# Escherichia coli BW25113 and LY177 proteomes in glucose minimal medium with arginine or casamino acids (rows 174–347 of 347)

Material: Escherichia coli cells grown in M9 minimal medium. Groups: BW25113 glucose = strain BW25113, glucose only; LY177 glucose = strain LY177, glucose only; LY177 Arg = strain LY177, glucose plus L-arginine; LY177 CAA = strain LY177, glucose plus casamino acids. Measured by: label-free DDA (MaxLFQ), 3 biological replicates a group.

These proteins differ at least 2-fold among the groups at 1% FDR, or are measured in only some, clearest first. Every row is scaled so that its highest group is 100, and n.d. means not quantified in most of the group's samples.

trpB: BW25113 glucose = 49, LY177 glucose = 37, LY177 Arg = 40, LY177 CAA = 100; gsiB: BW25113 glucose = 84, LY177 glucose = 100, LY177 Arg = 96, LY177 CAA = 42; pdxI: BW25113 glucose = 71, LY177 glucose = 100, LY177 Arg = 90, LY177 CAA = 38; dppD: BW25113 glucose = 74, LY177 glucose = 85, LY177 Arg = 100, LY177 CAA = 31; lpxD: BW25113 glucose = 70, LY177 glucose = 38, LY177 Arg = 42, LY177 CAA = 100; rclA: BW25113 glucose = 84, LY177 glucose = 100, LY177 Arg = 96, LY177 CAA = 32; acrB: BW25113 glucose = 100, LY177 glucose = 29, LY177 Arg = 31, LY177 CAA = n.d.; frdB: BW25113 glucose = n.d., LY177 glucose = 36, LY177 Arg = 39, LY177 CAA = 100; aldA: BW25113 glucose = 100, LY177 glucose = 56, LY177 Arg = 47, LY177 CAA = 30; ymdB: BW25113 glucose = 74, LY177 glucose = 100, LY177 Arg = 76, LY177 CAA = 37.
otsA: BW25113 glucose = 86, LY177 glucose = 100, LY177 Arg = 86, LY177 CAA = 38; uspE: BW25113 glucose = 100, LY177 glucose = 100, LY177 Arg = 84, LY177 CAA = 41; osmE: BW25113 glucose = 66, LY177 glucose = 100, LY177 Arg = 92, LY177 CAA = 40; rplO: BW25113 glucose = 100, LY177 glucose = 38, LY177 Arg = 50, LY177 CAA = 76; sthA: BW25113 glucose = 43, LY177 glucose = 36, LY177 Arg = 40, LY177 CAA = 100; yfcH: BW25113 glucose = 78, LY177 glucose = 100, LY177 Arg = 79, LY177 CAA = 43; lrp: BW25113 glucose = 100, LY177 glucose = 87, LY177 Arg = 72, LY177 CAA = 39; pyrH: BW25113 glucose = 71, LY177 glucose = 42, LY177 Arg = 44, LY177 CAA = 100; purB: BW25113 glucose = 76, LY177 glucose = 41, LY177 Arg = 42, LY177 CAA = 100; yaiA: BW25113 glucose = 66, LY177 glucose = 100, LY177 Arg = 80, LY177 CAA = 30.
ygiW: BW25113 glucose = 36, LY177 glucose = 56, LY177 Arg = 55, LY177 CAA = 100; aceA: BW25113 glucose = 100, LY177 glucose = 94, LY177 Arg = 84, LY177 CAA = 41; cysN: BW25113 glucose = 100, LY177 glucose = 40, LY177 Arg = 41, LY177 CAA = 35; yjbJ: BW25113 glucose = 24, LY177 glucose = 34, LY177 Arg = 30, LY177 CAA = 100; elaB: BW25113 glucose = 92, LY177 glucose = 100, LY177 Arg = 94, LY177 CAA = 33; yidC: BW25113 glucose = 65, LY177 glucose = 43, LY177 Arg = 48, LY177 CAA = 100; yafV: BW25113 glucose = 68, LY177 glucose = 100, LY177 Arg = 76, LY177 CAA = 41; frdA: BW25113 glucose = 32, LY177 glucose = 37, LY177 Arg = 42, LY177 CAA = 100; fumD: BW25113 glucose = 41, LY177 glucose = 69, LY177 Arg = 62, LY177 CAA = 100; rpoC: BW25113 glucose = 100, LY177 glucose = 33, LY177 Arg = 35, LY177 CAA = 51.
tas: BW25113 glucose = 88, LY177 glucose = 100, LY177 Arg = 88, LY177 CAA = 46; ytfQ: BW25113 glucose = 86, LY177 glucose = 100, LY177 Arg = 87, LY177 CAA = 35; yccJ: BW25113 glucose = 68, LY177 glucose = 100, LY177 Arg = 78, LY177 CAA = 38; ydcF: BW25113 glucose = 88, LY177 glucose = 100, LY177 Arg = 86, LY177 CAA = 44; pyrG: BW25113 glucose = 48, LY177 glucose = 42, LY177 Arg = 44, LY177 CAA = 100; mprA: BW25113 glucose = 44, LY177 glucose = 54, LY177 Arg = 68, LY177 CAA = 100; yhbO: BW25113 glucose = 51, LY177 glucose = 100, LY177 Arg = 93, LY177 CAA = 41; evgA: BW25113 glucose = 33, LY177 glucose = 55, LY177 Arg = 65, LY177 CAA = 100; yedE: BW25113 glucose = 100, LY177 glucose = n.d., LY177 Arg = 27, LY177 CAA = n.d.; yceF: BW25113 glucose = 79, LY177 glucose = 100, LY177 Arg = 88, LY177 CAA = 42.
hemH: BW25113 glucose = 42, LY177 glucose = 43, LY177 Arg = 43, LY177 CAA = 100; yebE: BW25113 glucose = 64, LY177 glucose = 100, LY177 Arg = 66, LY177 CAA = 43; yheS: BW25113 glucose = 67, LY177 glucose = 39, LY177 Arg = 47, LY177 CAA = 100; aroD: BW25113 glucose = 94, LY177 glucose = 100, LY177 Arg = 88, LY177 CAA = 44; oppA: BW25113 glucose = 49, LY177 glucose = 62, LY177 Arg = 69, LY177 CAA = 100; frmB: BW25113 glucose = 31, LY177 glucose = 48, LY177 Arg = 41, LY177 CAA = 100; fic: BW25113 glucose = 72, LY177 glucose = 100, LY177 Arg = 80, LY177 CAA = 39; btuE: BW25113 glucose = 65, LY177 glucose = 100, LY177 Arg = 86, LY177 CAA = 45; der: BW25113 glucose = 100, LY177 glucose = 36, LY177 Arg = 31, LY177 CAA = 56; cysJ: BW25113 glucose = 100, LY177 glucose = 55, LY177 Arg = 67, LY177 CAA = 33.
serS: BW25113 glucose = 47, LY177 glucose = 44, LY177 Arg = 52, LY177 CAA = 100; cusB: BW25113 glucose = 70, LY177 glucose = 100, LY177 Arg = 35, LY177 CAA = n.d.; treA: BW25113 glucose = 76, LY177 glucose = 100, LY177 Arg = 92, LY177 CAA = 45; yiaF: BW25113 glucose = 39, LY177 glucose = 57, LY177 Arg = 58, LY177 CAA = 100; purE: BW25113 glucose = 60, LY177 glucose = 44, LY177 Arg = 52, LY177 CAA = 100; aceE: BW25113 glucose = 100, LY177 glucose = 38, LY177 Arg = 33, LY177 CAA = 64; cysC: BW25113 glucose = 100, LY177 glucose = 81, LY177 Arg = 87, LY177 CAA = 40; rpoB: BW25113 glucose = 100, LY177 glucose = 37, LY177 Arg = 34, LY177 CAA = 54; rplS: BW25113 glucose = 100, LY177 glucose = 42, LY177 Arg = 53, LY177 CAA = 72; ylaC: BW25113 glucose = 34, LY177 glucose = 52, LY177 Arg = 42, LY177 CAA = 100.
yciE: BW25113 glucose = 62, LY177 glucose = 100, LY177 Arg = 80, LY177 CAA = 41; azoR: BW25113 glucose = 91, LY177 glucose = 100, LY177 Arg = 99, LY177 CAA = 48; mpaA: BW25113 glucose = 80, LY177 glucose = 100, LY177 Arg = 77, LY177 CAA = 40; purH: BW25113 glucose = 46, LY177 glucose = 41, LY177 Arg = 44, LY177 CAA = 100; yfcZ: BW25113 glucose = 42, LY177 glucose = 45, LY177 Arg = 42, LY177 CAA = 100; cysA: BW25113 glucose = 100, LY177 glucose = 42, LY177 Arg = 45, LY177 CAA = 33; rplU: BW25113 glucose = 100, LY177 glucose = 42, LY177 Arg = 54, LY177 CAA = 64; stpA: BW25113 glucose = 50, LY177 glucose = 59, LY177 Arg = 100, LY177 CAA = 46; yqjG: BW25113 glucose = 81, LY177 glucose = 100, LY177 Arg = 93, LY177 CAA = 46; pepT: BW25113 glucose = 70, LY177 glucose = 100, LY177 Arg = 91, LY177 CAA = 41.
lysS: BW25113 glucose = 68, LY177 glucose = 47, LY177 Arg = 45, LY177 CAA = 100; tktB: BW25113 glucose = 87, LY177 glucose = 100, LY177 Arg = 88, LY177 CAA = 49; treC: BW25113 glucose = n.d., LY177 glucose = 57, LY177 Arg = 100, LY177 CAA = 31; gyrB: BW25113 glucose = 87, LY177 glucose = 47, LY177 Arg = 46, LY177 CAA = 100; manZ: BW25113 glucose = 100, LY177 glucose = 51, LY177 Arg = 44, LY177 CAA = n.d.; yciN: BW25113 glucose = 47, LY177 glucose = 55, LY177 Arg = 54, LY177 CAA = 100; ackA: BW25113 glucose = 62, LY177 glucose = 53, LY177 Arg = 50, LY177 CAA = 100; yafK: BW25113 glucose = 94, LY177 glucose = 84, LY177 Arg = 100, LY177 CAA = 45; ghxP: BW25113 glucose = 100, LY177 glucose = n.d., LY177 Arg = 38, LY177 CAA = 52; caiF: BW25113 glucose = 66, LY177 glucose = 53, LY177 Arg = 36, LY177 CAA = 100.
yhiI: BW25113 glucose = 44, LY177 glucose = 55, LY177 Arg = 45, LY177 CAA = 100; agp: BW25113 glucose = 84, LY177 glucose = 100, LY177 Arg = 81, LY177 CAA = 47; rlmL: BW25113 glucose = 89, LY177 glucose = 42, LY177 Arg = 48, LY177 CAA = 100; nrdF: BW25113 glucose = 86, LY177 glucose = 100, LY177 Arg = 96, LY177 CAA = 33; argF: BW25113 glucose = 100, LY177 glucose = 41, LY177 Arg = n.d., LY177 CAA = n.d.; purL: BW25113 glucose = 55, LY177 glucose = 44, LY177 Arg = 45, LY177 CAA = 100; cpxP: BW25113 glucose = 44, LY177 glucose = 100, LY177 Arg = 49, LY177 CAA = 36; hdeA: BW25113 glucose = 31, LY177 glucose = 100, LY177 Arg = 56, LY177 CAA = 90; maeB: BW25113 glucose = 100, LY177 glucose = 40, LY177 Arg = 33, LY177 CAA = 29; copA: BW25113 glucose = 69, LY177 glucose = 100, LY177 Arg = 84, LY177 CAA = 44.
fbp: BW25113 glucose = 47, LY177 glucose = 62, LY177 Arg = 59, LY177 CAA = 100; msyB: BW25113 glucose = 100, LY177 glucose = 90, LY177 Arg = 71, LY177 CAA = 40; ycaK: BW25113 glucose = 100, LY177 glucose = 84, LY177 Arg = 68, LY177 CAA = 43; glnA: BW25113 glucose = 100, LY177 glucose = 40, LY177 Arg = 37, LY177 CAA = 45; aspS: BW25113 glucose = 76, LY177 glucose = 50, LY177 Arg = 54, LY177 CAA = 100; mtfA: BW25113 glucose = 100, LY177 glucose = 89, LY177 Arg = 82, LY177 CAA = 46; yhbW: BW25113 glucose = 72, LY177 glucose = 99, LY177 Arg = 100, LY177 CAA = 49; gyrA: BW25113 glucose = 100, LY177 glucose = 39, LY177 Arg = 41, LY177 CAA = 66; yqhD: BW25113 glucose = 100, LY177 glucose = 52, LY177 Arg = 51, LY177 CAA = 32; DNQ45_12795: BW25113 glucose = 100, LY177 glucose = 57, LY177 Arg = 57, LY177 CAA = 34.
plsB: BW25113 glucose = 100, LY177 glucose = 39, LY177 Arg = 44, LY177 CAA = 87; msrA: BW25113 glucose = 88, LY177 glucose = 100, LY177 Arg = 92, LY177 CAA = 45; sufS: BW25113 glucose = 94, LY177 glucose = 100, LY177 Arg = 84, LY177 CAA = 38; argA: BW25113 glucose = 100, LY177 glucose = 42, LY177 Arg = n.d., LY177 CAA = n.d.; exbB: BW25113 glucose = 100, LY177 glucose = 51, LY177 Arg = 38, LY177 CAA = 51; lon: BW25113 glucose = 100, LY177 glucose = 50, LY177 Arg = 47, LY177 CAA = 88; metI: BW25113 glucose = 100, LY177 glucose = 57, LY177 Arg = 53, LY177 CAA = 40; cusF: BW25113 glucose = 40, LY177 glucose = 100, LY177 Arg = 49, LY177 CAA = n.d.; rplP: BW25113 glucose = 100, LY177 glucose = 44, LY177 Arg = 41, LY177 CAA = 74; ade: BW25113 glucose = 60, LY177 glucose = 45, LY177 Arg = 49, LY177 CAA = 100.
chaB: BW25113 glucose = 73, LY177 glucose = 100, LY177 Arg = 98, LY177 CAA = 42; rsmB: BW25113 glucose = 47, LY177 glucose = 46, LY177 Arg = 47, LY177 CAA = 100; manX: BW25113 glucose = 100, LY177 glucose = 50, LY177 Arg = 41, LY177 CAA = 45; gcvH: BW25113 glucose = 48, LY177 glucose = 38, LY177 Arg = 39, LY177 CAA = 100; codA: BW25113 glucose = 90, LY177 glucose = 43, LY177 Arg = 44, LY177 CAA = 100; bisC: BW25113 glucose = 92, LY177 glucose = 100, LY177 Arg = 97, LY177 CAA = 49; pyrE: BW25113 glucose = 66, LY177 glucose = 49, LY177 Arg = 57, LY177 CAA = 100; rho: BW25113 glucose = 73, LY177 glucose = 46, LY177 Arg = 53, LY177 CAA = 100; pssA: BW25113 glucose = 100, LY177 glucose = 41, LY177 Arg = 50, LY177 CAA = 58; pspE: BW25113 glucose = 55, LY177 glucose = 54, LY177 Arg = 50, LY177 CAA = 100.
secA: BW25113 glucose = 100, LY177 glucose = 44, LY177 Arg = 45, LY177 CAA = 85; cyoA: BW25113 glucose = 100, LY177 glucose = 44, LY177 Arg = 54, LY177 CAA = 96; pdxY: BW25113 glucose = 49, LY177 glucose = 55, LY177 Arg = 60, LY177 CAA = 100; yigI: BW25113 glucose = 47, LY177 glucose = 54, LY177 Arg = 56, LY177 CAA = 100; speB: BW25113 glucose = 55, LY177 glucose = 47, LY177 Arg = 70, LY177 CAA = 100; gstA: BW25113 glucose = 77, LY177 glucose = 100, LY177 Arg = 83, LY177 CAA = 49; sdhC: BW25113 glucose = 100, LY177 glucose = 36, LY177 Arg = 37, LY177 CAA = 56; topA: BW25113 glucose = 79, LY177 glucose = 49, LY177 Arg = 61, LY177 CAA = 100; osmB: BW25113 glucose = 48, LY177 glucose = 100, LY177 Arg = 84, LY177 CAA = 48; fadL: BW25113 glucose = 37, LY177 glucose = 59, LY177 Arg = 66, LY177 CAA = 100.
cspA: BW25113 glucose = 61, LY177 glucose = 55, LY177 Arg = 42, LY177 CAA = 100; cysD: BW25113 glucose = 100, LY177 glucose = 55, LY177 Arg = 58, LY177 CAA = 38; yhjE: BW25113 glucose = 100, LY177 glucose = 54, LY177 Arg = 48, LY177 CAA = n.d.; ydbK: BW25113 glucose = 81, LY177 glucose = 47, LY177 Arg = 45, LY177 CAA = 100; dapB: BW25113 glucose = 100, LY177 glucose = 74, LY177 Arg = 88, LY177 CAA = 49; pyrB: BW25113 glucose = 88, LY177 glucose = 46, LY177 Arg = 61, LY177 CAA = 100; secD: BW25113 glucose = 100, LY177 glucose = 48, LY177 Arg = 43, LY177 CAA = 70; mutM: BW25113 glucose = 44, LY177 glucose = 60, LY177 Arg = 59, LY177 CAA = 100; ydcY: BW25113 glucose = 100, LY177 glucose = 40, LY177 Arg = 37, LY177 CAA = 38; hmp: BW25113 glucose = 100, LY177 glucose = 50, LY177 Arg = 47, LY177 CAA = 44.
ndh: BW25113 glucose = 86, LY177 glucose = 47, LY177 Arg = 46, LY177 CAA = 100; pnp: BW25113 glucose = 100, LY177 glucose = 42, LY177 Arg = 42, LY177 CAA = 62; clpS: BW25113 glucose = 44, LY177 glucose = 48, LY177 Arg = n.d., LY177 CAA = 100; metH: BW25113 glucose = 100, LY177 glucose = 89, LY177 Arg = 90, LY177 CAA = 44; guaC: BW25113 glucose = 49, LY177 glucose = 62, LY177 Arg = 77, LY177 CAA = 100; dkgA: BW25113 glucose = 98, LY177 glucose = 100, LY177 Arg = 91, LY177 CAA = 46; yahO: BW25113 glucose = 93, LY177 glucose = 100, LY177 Arg = 88, LY177 CAA = 44; thrS: BW25113 glucose = 95, LY177 glucose = 50, LY177 Arg = 57, LY177 CAA = 100; yffB: BW25113 glucose = 42, LY177 glucose = 56, LY177 Arg = 100, LY177 CAA = 64; metN: BW25113 glucose = 99, LY177 glucose = 100, LY177 Arg = 78, LY177 CAA = 49.
mfd: BW25113 glucose = 100, LY177 glucose = 52, LY177 Arg = 49, LY177 CAA = 57; hldE: BW25113 glucose = 65, LY177 glucose = 46, LY177 Arg = 59, LY177 CAA = 100; yggE: BW25113 glucose = 41, LY177 glucose = 61, LY177 Arg = 56, LY177 CAA = 100; menI: BW25113 glucose = 95, LY177 glucose = 100, LY177 Arg = 93, LY177 CAA = 48; rpsI: BW25113 glucose = 100, LY177 glucose = 43, LY177 Arg = 43, LY177 CAA = 77; rluB: BW25113 glucose = 74, LY177 glucose = 47, LY177 Arg = 46, LY177 CAA = 100; nuoC: BW25113 glucose = 100, LY177 glucose = 47, LY177 Arg = 55, LY177 CAA = 76; treF: BW25113 glucose = 74, LY177 glucose = 100, LY177 Arg = 83, LY177 CAA = 44; nuoG: BW25113 glucose = 100, LY177 glucose = 47, LY177 Arg = 51, LY177 CAA = 96; exuR: BW25113 glucose = n.d., LY177 glucose = 45, LY177 Arg = 55, LY177 CAA = 100.
mtlA: BW25113 glucose = 100, LY177 glucose = 55, LY177 Arg = 60, LY177 CAA = 48; yliI: BW25113 glucose = 78, LY177 glucose = 100, LY177 Arg = 91, LY177 CAA = 45; glgC: BW25113 glucose = 100, LY177 glucose = 54, LY177 Arg = 51, LY177 CAA = 47; bhsA: BW25113 glucose = 46, LY177 glucose = 82, LY177 Arg = 100, LY177 CAA = 71; puuD: BW25113 glucose = 65, LY177 glucose = 100, LY177 Arg = 88, LY177 CAA = 49; rpsF: BW25113 glucose = 50, LY177 glucose = 91, LY177 Arg = 91, LY177 CAA = 100; malP: BW25113 glucose = 100, LY177 glucose = 72, LY177 Arg = 56, LY177 CAA = 47; pxpA: BW25113 glucose = 62, LY177 glucose = 100, LY177 Arg = 81, LY177 CAA = 49; rplN: BW25113 glucose = 100, LY177 glucose = 49, LY177 Arg = 63, LY177 CAA = 85; rpmE: BW25113 glucose = 60, LY177 glucose = 61, LY177 Arg = 48, LY177 CAA = 100.
argC: BW25113 glucose = 100, LY177 glucose = 77, LY177 Arg = n.d., LY177 CAA = n.d.; mepS: BW25113 glucose = 71, LY177 glucose = 100, LY177 Arg = 100, LY177 CAA = n.d.; iraP: BW25113 glucose = 77, LY177 glucose = 100, LY177 Arg = 87, LY177 CAA = n.d.; puuB: BW25113 glucose = 100, LY177 glucose = 89, LY177 Arg = 98, LY177 CAA = n.d..